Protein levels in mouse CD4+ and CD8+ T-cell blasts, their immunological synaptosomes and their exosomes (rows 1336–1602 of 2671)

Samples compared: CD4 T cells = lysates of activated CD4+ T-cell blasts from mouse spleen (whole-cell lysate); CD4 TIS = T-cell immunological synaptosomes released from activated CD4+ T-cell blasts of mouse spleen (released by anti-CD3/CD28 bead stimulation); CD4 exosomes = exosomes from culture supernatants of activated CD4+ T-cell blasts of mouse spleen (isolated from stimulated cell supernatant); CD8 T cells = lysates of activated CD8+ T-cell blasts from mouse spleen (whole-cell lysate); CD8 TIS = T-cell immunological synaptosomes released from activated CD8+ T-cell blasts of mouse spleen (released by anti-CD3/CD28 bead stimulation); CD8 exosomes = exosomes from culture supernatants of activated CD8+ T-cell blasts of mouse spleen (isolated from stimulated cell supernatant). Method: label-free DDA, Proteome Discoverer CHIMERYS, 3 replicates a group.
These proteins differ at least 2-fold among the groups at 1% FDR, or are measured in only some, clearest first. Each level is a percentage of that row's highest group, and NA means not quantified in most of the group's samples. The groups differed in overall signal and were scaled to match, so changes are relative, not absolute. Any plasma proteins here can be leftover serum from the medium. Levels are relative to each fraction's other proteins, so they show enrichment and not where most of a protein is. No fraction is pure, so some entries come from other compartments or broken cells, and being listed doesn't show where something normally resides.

gene	name	CD4 T cells	CD4 TIS	CD4 exosomes	CD8 T cells	CD8 TIS	CD8 exosomes
Sod2	Superoxide dismutase [Mn], mitochondrial	29	49	64	24	100	3
Lnx2	Ligand of Numb protein X 2	NA	NA	100	7	16	33
Rpl28	Large ribosomal subunit protein eL28	21	18	100	20	69	11
Sh3gl1	Endophilin-A2	21	78	100	21	95	34
Psmb3	Proteasome subunit beta type-3	90	21	21	100	15	94
Zbtb8os	Protein archease	100	46	NA	85	4	49
Arfgap2	ADP-ribosylation factor GTPase-activating protein 2	88	49	7	100	8	45
Ggt1	Glutathione hydrolase 1 proenzyme	6	100	14	NA	27	43
Ints7	Integrator complex subunit 7	9	NA	100	12	37	12
Slc25a40	Mitochondrial glutathione transporter SLC25A40	18	57	100	16	81	33
Pcnt	Pericentrin	9	46	27	5	100	NA
Utp4	U3 small nucleolar RNA-associated protein 4 homolog	11	19	100	12	83	10
Psmc4	26S proteasome regulatory subunit 6B	89	13	34	100	46	41
Wdr6	tRNA (34-2'-O)-methyltransferase regulator WDR6	13	40	100	16	70	22
Gigyf2	GRB10-interacting GYF protein 2	100	NA	NA	82	9	NA
Agk	Acylglycerol kinase, mitochondrial	100	70	10	72	5	NA
Cyb5a	Cytochrome b5	90	13	5	100	3	12
Ndufb6	NADH dehydrogenase [ubiquinone] 1 beta subcomplex subunit 6	100	10	NA	52	NA	NA
Qki	KH domain-containing RNA-binding protein QKI	5	NA	9	8	NA	100
Skic8	Superkiller complex protein 8	83	10	23	100	21	40
Gpr132	Probable G-protein coupled receptor 132	3	13	9	NA	100	10
Nop14	Nucleolar protein 14	40	9	100	48	12	NA
Macf1	Microtubule-actin cross-linking factor 1, isoforms 1/2/3/4	100	36	21	66	21	16
Ero1a	ERO1-like protein alpha	97	10	18	100	10	44
Lars1	Leucine--tRNA ligase, cytoplasmic	75	18	23	100	60	98
Cdc5l	Cell division cycle 5-like protein	100	18	11	87	24	10
Vasp	Vasodilator-stimulated phosphoprotein	14	47	37	13	100	16
Scamp2	Secretory carrier-associated membrane protein 2	13	68	95	16	100	78
Cc2d1a	Coiled-coil and C2 domain-containing protein 1A	34	100	3	59	28	84
Aco2	Aconitate hydratase, mitochondrial	100	20	20	95	27	27
Pdia3	Protein disulfide-isomerase A3	54	25	100	60	61	31
Kpna1	Importin subunit alpha-5	90	59	9	100	8	52
Kcnab2	Voltage-gated potassium channel subunit beta-2	17	88	51	14	100	34
Ostc	Oligosaccharyltransferase complex subunit OSTC	76	5	23	100	14	59
Coro2a	Coronin-2A	24	71	100	15	36	43
P01735	T-cell receptor beta chain V region 86T1	NA	78	99	NA	100	12
Ube2d2	Ubiquitin-conjugating enzyme E2 D2	8	23	100	7	88	NA
Oas3	2'-5'-oligoadenylate synthase 3	65	20	9	100	12	16
Trmt61a	tRNA (adenine(58)-N(1))-methyltransferase catalytic subunit TRMT61A	10	NA	12	27	16	100
Arhgdib	Rho GDP-dissociation inhibitor 2	27	50	100	22	58	60
Tpx2	Targeting protein for Xklp2	52	43	67	32	100	15
Gsr	Glutathione reductase, mitochondrial	69	20	13	100	17	77
Nvl	Nuclear valosin-containing protein-like	100	17	18	97	NA	13
Slc25a12	Electrogenic aspartate/glutamate antiporter SLC25A12, mitochondrial	100	30	21	72	20	15
Rpa1	Replication protein A 70 kDa DNA-binding subunit	100	12	41	80	44	30
Cdca3	Cell division cycle-associated protein 3	13	53	69	14	100	6
Mrto4	mRNA turnover protein 4 homolog	92	NA	17	100	19	31
Prpf19	Pre-mRNA-processing factor 19	21	9	100	21	74	8
Hnrnpll	Heterogeneous nuclear ribonucleoprotein L-like	89	100	39	53	7	14
Sart3	Spliceosome associated factor 3, U4/U6 recycling protein	100	18	5	74	7	35
Armc10	Armadillo repeat-containing protein 10	100	24	8	78	13	29
Irgm1	Immunity-related GTPase family M protein 1	24	63	96	25	100	52
Xrcc5	X-ray repair cross-complementing protein 5	49	35	96	43	100	4
Chordc1	Cysteine and histidine-rich domain-containing protein 1	9	14	100	12	41	18
Sec22b	Vesicle-trafficking protein SEC22b	49	13	100	51	69	14
Syne1	Nesprin-1	44	17	NA	58	5	100
Thyn1	Thymocyte nuclear protein 1	100	NA	13	82	36	NA
Snu13	NHP2-like protein 1	95	7	NA	100	6	21
Prkcsh	Glucosidase 2 subunit beta	49	45	100	56	81	13
Oga	Protein O-GlcNAcase	31	100	12	35	19	57
Ncapd2	Condensin complex subunit 1	100	27	17	79	56	12
Taok1	Serine/threonine-protein kinase TAO1	9	100	53	8	52	60
Pi4k2a	Phosphatidylinositol 4-kinase type 2-alpha	44	66	8	30	13	100
Snip1	Smad nuclear-interacting protein 1	7	58	NA	7	100	NA
Necap2	Adaptin ear-binding coat-associated protein 2	30	100	6	21	6	39
Pitpnb	Phosphatidylinositol transfer protein beta isoform	18	59	100	22	72	59
Ankle2	Ankyrin repeat and LEM domain-containing protein 2	8	100	10	18	42	19
Tap1	Antigen peptide transporter 1	88	21	58	100	95	29
Apex1	DNA repair nuclease/redox regulator APEX1	100	7	6	85	35	27
Dnajc2	DnaJ homolog subfamily C member 2	20	36	88	22	100	10
Grtp1	Growth hormone-regulated TBC protein 1	NA	100	3	NA	8	NA
Stx8	Syntaxin-8	27	56	100	18	77	92
Thoc3	THO complex subunit 3	71	32	9	100	8	NA
Psmb7	Proteasome subunit beta type-7	22	10	100	18	13	20
Hnrnpl	Heterogeneous nuclear ribonucleoprotein L	100	25	74	73	89	13
Cd200	OX-2 membrane glycoprotein	7	18	100	NA	39	37
Mtrex	Exosome RNA helicase MTR4	100	15	42	85	13	18
Utp14a	U3 small nucleolar RNA-associated protein 14 homolog A	78	12	5	100	53	51
Bicd2	Protein bicaudal D homolog 2	22	54	100	17	84	21
Smarca5	SWI/SNF-related matrix-associated actin-dependent regulator of chromatin subfamily A member 5	100	14	26	90	44	12
Lmnb1	Lamin-B1	97	17	100	65	68	20
Nob1	RNA-binding protein NOB1	31	67	11	49	21	100
Plk1	Serine/threonine-protein kinase PLK1	17	91	92	22	100	18
Vat1	Synaptic vesicle membrane protein VAT-1 homolog	13	22	23	13	22	100
Mak16	Protein MAK16 homolog	96	NA	15	100	NA	26
Rmdn3	Regulator of microtubule dynamics protein 3	8	NA	NA	14	100	NA
Lrch1	Leucine-rich repeat and calponin homology domain-containing protein 1	9	100	14	11	NA	41
Pip5k1a	Phosphatidylinositol 4-phosphate 5-kinase type-1 alpha	NA	99	30	4	33	100
Map2k1	Dual specificity mitogen-activated protein kinase kinase 1	52	31	10	65	18	100
Rab1a	Ras-related protein Rab-1A	12	48	100	12	56	52
Ubl4a	Ubiquitin-like protein 4A	100	26	9	81	7	47
Hnrnpa3	Heterogeneous nuclear ribonucleoprotein A3	100	9	14	65	14	27
Vps29	Vacuolar protein sorting-associated protein 29	23	20	92	27	100	30
Mob2	MOB kinase activator 2	10	100	37	14	43	53
Arf6	ADP-ribosylation factor 6	6	100	12	7	33	83
Wdr11	WD repeat-containing protein 11	7	100	NA	6	NA	NA
Stambp	STAM-binding protein	10	57	65	11	100	51
Tmem14c	Transmembrane protein 14C	100	28	12	91	NA	NA
Diaph1	Protein diaphanous homolog 1	17	44	68	22	100	56
Exoc4	Exocyst complex component 4	18	100	18	15	41	49
Dok2	Docking protein 2	29	100	27	44	60	10
Ccdc47	PAT complex subunit CCDC47	44	31	15	37	19	100
Cstf2	Cleavage stimulation factor subunit 2	82	NA	7	100	NA	NA
Thbs4	Thrombospondin-4	NA	21	100	NA	13	65
Dnmt3a	DNA (cytosine-5)-methyltransferase 3A	100	22	41	95	36	8
Uck2	Uridine-cytidine kinase 2	100	29	15	99	24	42
Traf2	TNF receptor-associated factor 2	17	48	100	21	81	38
Prmt1	Protein arginine N-methyltransferase 1	100	32	18	99	13	93
Fam107b	Protein FAM107B	9	91	66	14	100	34
Fnta	Protein farnesyltransferase/geranylgeranyltransferase type-1 subunit alpha	98	50	6	100	6	92
Alyref	THO complex subunit 4	100	100	22	73	16	16
Abl1	Tyrosine-protein kinase ABL1	18	100	8	18	20	26
Hdgf	Hepatoma-derived growth factor	100	NA	20	94	8	16
Pycr2	Pyrroline-5-carboxylate reductase 2	94	NA	NA	100	NA	13
Trim21	E3 ubiquitin-protein ligase TRIM21	11	43	82	27	NA	100
Fbxl8	F-box/LRR-repeat protein 8	100	NA	8	NA	NA	NA
Nars2	Asparaginyl-tRNA synthetase	22	NA	NA	22	NA	100
Cpsf1	Cleavage and polyadenylation specificity factor subunit 1	100	14	32	89	33	6
Sfxn3	Sideroflexin-3	100	NA	6	70	7	65
Sytl1	Synaptotagmin-like protein 1	56	100	61	49	20	10
Srsf2	Serine/arginine-rich splicing factor 2	82	19	100	80	16	27
Ammecr1	Nuclear protein AMMECR1	18	64	56	17	100	NA
Pxn	Paxillin	8	48	NA	11	100	NA
Timeless	Protein timeless homolog	100	NA	3	84	17	21
Dut	Deoxyuridine 5'-triphosphate nucleotidohydrolase	100	24	10	90	86	34
Zzef1	Zinc finger ZZ-type and EF-hand domain-containing protein 1	17	19	NA	37	NA	100
Cops5	COP9 signalosome complex subunit 5	35	7	100	29	9	26
Psmc5	26S proteasome regulatory subunit 8	95	60	14	100	50	82
Zbtb1	Zinc finger and BTB domain-containing protein 1	100	NA	NA	NA	4	NA
Cbl	E3 ubiquitin-protein ligase CBL	21	100	34	28	34	11
Vwa5a	von Willebrand factor A domain-containing protein 5A	72	100	9	53	22	49
Lrch3	DISP complex protein LRCH3	14	100	7	14	30	26
Acot8	Acyl-coenzyme A thioesterase 8	15	NA	100	10	41	17
Taok2	Serine/threonine-protein kinase TAO2	10	44	100	10	95	34
Gbp3	Guanylate-binding protein 3	36	28	12	99	13	100
Eprs1	Bifunctional glutamate/proline--tRNA ligase	86	24	26	100	67	60
Sumo2	Small ubiquitin-related modifier 2	100	15	35	78	17	19
Mars1	Methionine--tRNA ligase, cytoplasmic	80	29	12	100	28	45
Spc25	Kinetochore protein Spc25	9	39	86	10	100	26
Rps14	Small ribosomal subunit protein uS11	95	19	66	100	65	55
Tlr1	Toll-like receptor 1	8	27	20	29	17	100
Vim	Vimentin	100	72	29	68	16	51
Rab3d	Ras-related protein Rab-3D	14	76	100	NA	64	75
Rnaseh2a	Ribonuclease H2 subunit A	100	NA	NA	96	NA	8
Cisd2	CDGSH iron-sulfur domain-containing protein 2	20	20	100	16	21	34
Pik3r4	Phosphoinositide 3-kinase regulatory subunit 4	77	NA	6	100	3	NA
Rrp7a	Ribosomal RNA-processing protein 7 homolog A	79	4	NA	100	NA	17
Seh1l	Nucleoporin SEH1	54	9	100	30	NA	21
Wiz	Protein Wiz	82	NA	NA	100	11	NA
Cpb2	Carboxypeptidase B2	NA	20	90	NA	11	100
Rps6ka1	Ribosomal protein S6 kinase alpha-1	10	100	27	20	42	22
Pycard	Apoptosis-associated speck-like protein containing a CARD	100	35	17	81	11	56
Retreg2	Reticulophagy regulator 2	NA	NA	NA	9	NA	100
Lgals3bp	Galectin-3-binding protein	20	13	25	26	100	52
Actr3b	Actin-related protein 3B	NA	10	NA	NA	NA	100
Ptbp1	Polypyrimidine tract-binding protein 1	100	20	61	81	57	43
Prdx6	Peroxiredoxin-6	99	100	24	90	71	53
Tubgcp3	Gamma-tubulin complex component 3	100	10	5	42	5	52
Ppia	Peptidyl-prolyl cis-trans isomerase A	95	100	23	91	31	90
Gpsm3	G-protein-signaling modulator 3	20	100	NA	19	54	16
Plcg1	1-phosphatidylinositol 4,5-bisphosphate phosphodiesterase gamma-1	58	100	19	59	59	51
Casp8	Caspase-8	61	100	12	40	34	35
Ap1s2	AP-1 complex subunit sigma-2	86	NA	14	75	NA	100
Rgs19	Regulator of G-protein signaling 19	NA	63	20	NA	100	23
Dapk3	Death-associated protein kinase 3	NA	NA	100	NA	11	11
Stat1	Signal transducer and activator of transcription 1	44	32	11	100	43	45
Enah	Protein enabled homolog	9	100	46	8	28	13
Copb2	Coatomer subunit beta'	18	31	60	17	100	24
Usp46	Ubiquitin carboxyl-terminal hydrolase 46	NA	100	4	NA	18	NA
Ttc7b	Tetratricopeptide repeat protein 7B	13	33	74	7	100	32
Son	Protein SON	89	NA	12	100	NA	NA
Sub1	Activated RNA polymerase II transcriptional coactivator p15	41	13	100	37	11	48
Zmat2	Zinc finger matrin-type protein 2	75	NA	NA	100	7	NA
Rps24	Small ribosomal subunit protein eS24	68	19	20	77	19	100
Trappc13	Trafficking protein particle complex subunit 13	14	100	NA	14	NA	50
Slk	STE20-like serine/threonine-protein kinase	14	80	46	28	100	10
Plod3	Multifunctional procollagen lysine hydroxylase and glycosyltransferase LH3	7	NA	100	NA	NA	NA
Rel	Proto-oncogene c-Rel	28	19	100	40	90	10
Rps10	Small ribosomal subunit protein eS10	53	100	12	55	12	82
Tmem87a	Transmembrane protein 87A	NA	15	41	9	22	100
Zdhhc8	Palmitoyltransferase ZDHHC8	4	100	10	4	47	10
Pik3cd	Phosphatidylinositol 4,5-bisphosphate 3-kinase catalytic subunit delta isoform	42	77	19	44	100	16
Urod	Uroporphyrinogen decarboxylase	100	31	NA	57	13	NA
Arhgef7	Rho guanine nucleotide exchange factor 7	7	100	NA	6	24	43
Smarca4	SWI/SNF-related matrix-associated actin-dependent regulator of chromatin subfamily A member 4	27	34	46	22	100	7
Sptlc1	Serine palmitoyltransferase 1	9	90	28	13	100	5
Heg1	Protein HEG homolog 1	10	100	14	10	9	NA
Hnrnpc	Heterogeneous nuclear ribonucleoproteins C1/C2	99	9	31	100	28	22
Psmg1	Proteasome assembly chaperone 1	100	29	10	61	18	55
Ticrr	Treslin	18	22	NA	NA	5	100
Xrcc6	X-ray repair cross-complementing protein 6	88	60	13	83	7	100
Cdc73	Parafibromin	100	41	10	96	8	41
Clpx	ATP-dependent clpX-like chaperone, mitochondrial	21	7	NA	21	100	9
Ddx18	ATP-dependent RNA helicase DDX18	81	16	20	100	25	25
Tspan5	Tetraspanin-5	NA	NA	100	NA	11	33
Rps2	Small ribosomal subunit protein uS5	39	24	91	43	100	55
Imp3	U3 small nucleolar ribonucleoprotein protein IMP3	33	22	65	38	100	14
Dsp	Desmoplakin	NA	NA	100	9	69	92
Psmd4	26S proteasome non-ATPase regulatory subunit 4	74	32	36	77	19	100
Tmem109	Voltage-gated monoatomic cation channel TMEM109	100	NA	8	57	10	NA
Nrp1	Neuropilin-1	17	56	100	16	NA	27
Zc3h11a	Zinc finger CCCH domain-containing protein 11A	100	NA	34	47	6	NA
Ubr1	E3 ubiquitin-protein ligase UBR1	NA	100	44	24	12	NA
Cars1	Cysteine--tRNA ligase, cytoplasmic	59	60	14	92	46	100
Pdia6	Protein disulfide-isomerase A6	88	17	40	100	21	48
Rpsa	Small ribosomal subunit protein uS2	94	23	25	100	27	62
Rpl22	Large ribosomal subunit protein eL22	94	23	9	100	8	42
Ctbp1	C-terminal-binding protein 1	11	12	59	8	100	15
Wapl	Wings apart-like protein homolog	100	NA	NA	88	NA	20
Abcb1a	ATP-dependent translocase ABCB1	NA	13	5	NA	100	12
Yme1l1	ATP-dependent zinc metalloprotease YME1L1	24	5	100	33	65	9
Smu1	WD40 repeat-containing protein SMU1	100	NA	50	92	17	13
Tsn	Translin	100	22	10	86	7	87
Tm9sf4	Transmembrane 9 superfamily member 4	12	NA	49	13	14	100
Ywhaz	14-3-3 protein zeta/delta	25	65	74	21	100	43
Kbtbd2	Kelch repeat and BTB domain-containing protein 2	41	13	100	32	34	NA
Ak2	Adenylate kinase 2, mitochondrial	100	15	22	99	25	25
Grap	GRB2-related adapter protein	20	100	27	7	21	16
Ivd	Isovaleryl-CoA dehydrogenase, mitochondrial	21	9	NA	100	NA	NA
Tnfrsf10b	Tumor necrosis factor receptor superfamily member 10B	9	19	100	NA	73	70
Opa1	Dynamin-like GTPase OPA1, mitochondrial	77	100	21	58	6	23
Atxn2l	Ataxin-2-like protein	46	NA	8	100	4	NA
Pacs1	Phosphofurin acidic cluster sorting protein 1	19	100	14	11	39	24
Rpl37a	Large ribosomal subunit protein eL43	93	NA	NA	100	14	23
Rrp12	RRP12-like protein	83	19	16	100	26	37
Ubtf	Nucleolar transcription factor 1	100	8	5	78	8	9
Xpnpep1	Xaa-Pro aminopeptidase 1	95	55	20	94	24	100
Prelid1	PRELI domain-containing protein 1, mitochondrial	48	79	9	45	18	100
Gpsm2	G-protein-signaling modulator 2	NA	100	9	NA	NA	68
Gpd2	Glycerol-3-phosphate dehydrogenase, mitochondrial	43	100	12	35	15	78
Dbr1	Lariat debranching enzyme	100	NA	13	67	NA	49
Hira	Protein HIRA	14	100	6	8	16	34
Malt1	Mucosa-associated lymphoid tissue lymphoma translocation protein 1 homolog	68	100	7	54	49	58
Arrb2	Beta-arrestin-2	17	84	100	23	60	49
Grsf1	G-rich sequence factor 1	85	NA	21	100	7	53
Med15	Mediator of RNA polymerase II transcription subunit 15	27	62	100	12	83	59
Xrn1	5'-3' exoribonuclease 1	42	100	92	32	11	15
Larp4b	La-related protein 4B	95	NA	15	100	21	NA
Sh2d1a	SH2 domain-containing protein 1A	12	30	100	9	67	26
Pip4k2b	Phosphatidylinositol 5-phosphate 4-kinase type-2 beta	11	100	NA	4	28	26
Irf2bp2	Interferon regulatory factor 2-binding protein 2	100	NA	9	45	8	NA
Rhot1	Mitochondrial Rho GTPase 1	25	NA	4	8	8	100
Srsf5	Serine/arginine-rich splicing factor 5	23	23	100	22	11	37
Micall1	MICAL-like protein 1	NA	81	15	5	7	100
Ttc39c	Tetratricopeptide repeat protein 39C	19	NA	NA	18	NA	100
Chic2	Cysteine-rich hydrophobic domain-containing protein 2	22	21	100	30	56	12
Git2	ARF GTPase-activating protein GIT2	60	100	8	63	51	14
Pnkp	Bifunctional polynucleotide phosphatase/kinase	100	NA	22	68	19	11
Tmx3	Protein disulfide-isomerase TMX3	94	8	52	100	36	32
Gnb4	Guanine nucleotide-binding protein subunit beta-4	16	70	100	13	69	9
Ciao2a	Cytosolic iron-sulfur assembly component 2A	70	NA	NA	53	7	100
Lgals9	Galectin-9	33	43	77	11	NA	100
Crip1	Cysteine-rich protein 1	38	100	42	18	79	NA
Slc30a1	Proton-coupled zinc antiporter SLC30A1	NA	73	4	NA	15	100
Tram1	Translocating chain-associated membrane protein 1	100	NA	8	22	8	NA
Trappc6b	Trafficking protein particle complex subunit 6B	14	NA	61	15	48	100
Slc9a1	Sodium/hydrogen exchanger 1	20	100	47	14	33	92
Nup88	Nuclear pore complex protein Nup88	100	48	11	100	18	47
Tbce	Tubulin-specific chaperone E	72	63	8	100	18	30
Cactin	Splicing factor Cactin	36	46	100	21	91	20
Paip1	Polyadenylate-binding protein-interacting protein 1	11	22	100	14	38	9
Chd1l	Chromodomain-helicase-DNA-binding protein 1-like	9	57	100	15	60	51
Arhgef1	Rho guanine nucleotide exchange factor 1	42	100	15	36	59	32
Eif4e	Eukaryotic translation initiation factor 4E	89	13	9	88	15	100
Fip1l1	Pre-mRNA 3'-end-processing factor FIP1	96	NA	11	100	NA	NA
Cul3	Cullin-3	20	29	100	18	51	36
Arhgap12	Rho GTPase-activating protein 12	NA	100	12	NA	41	NA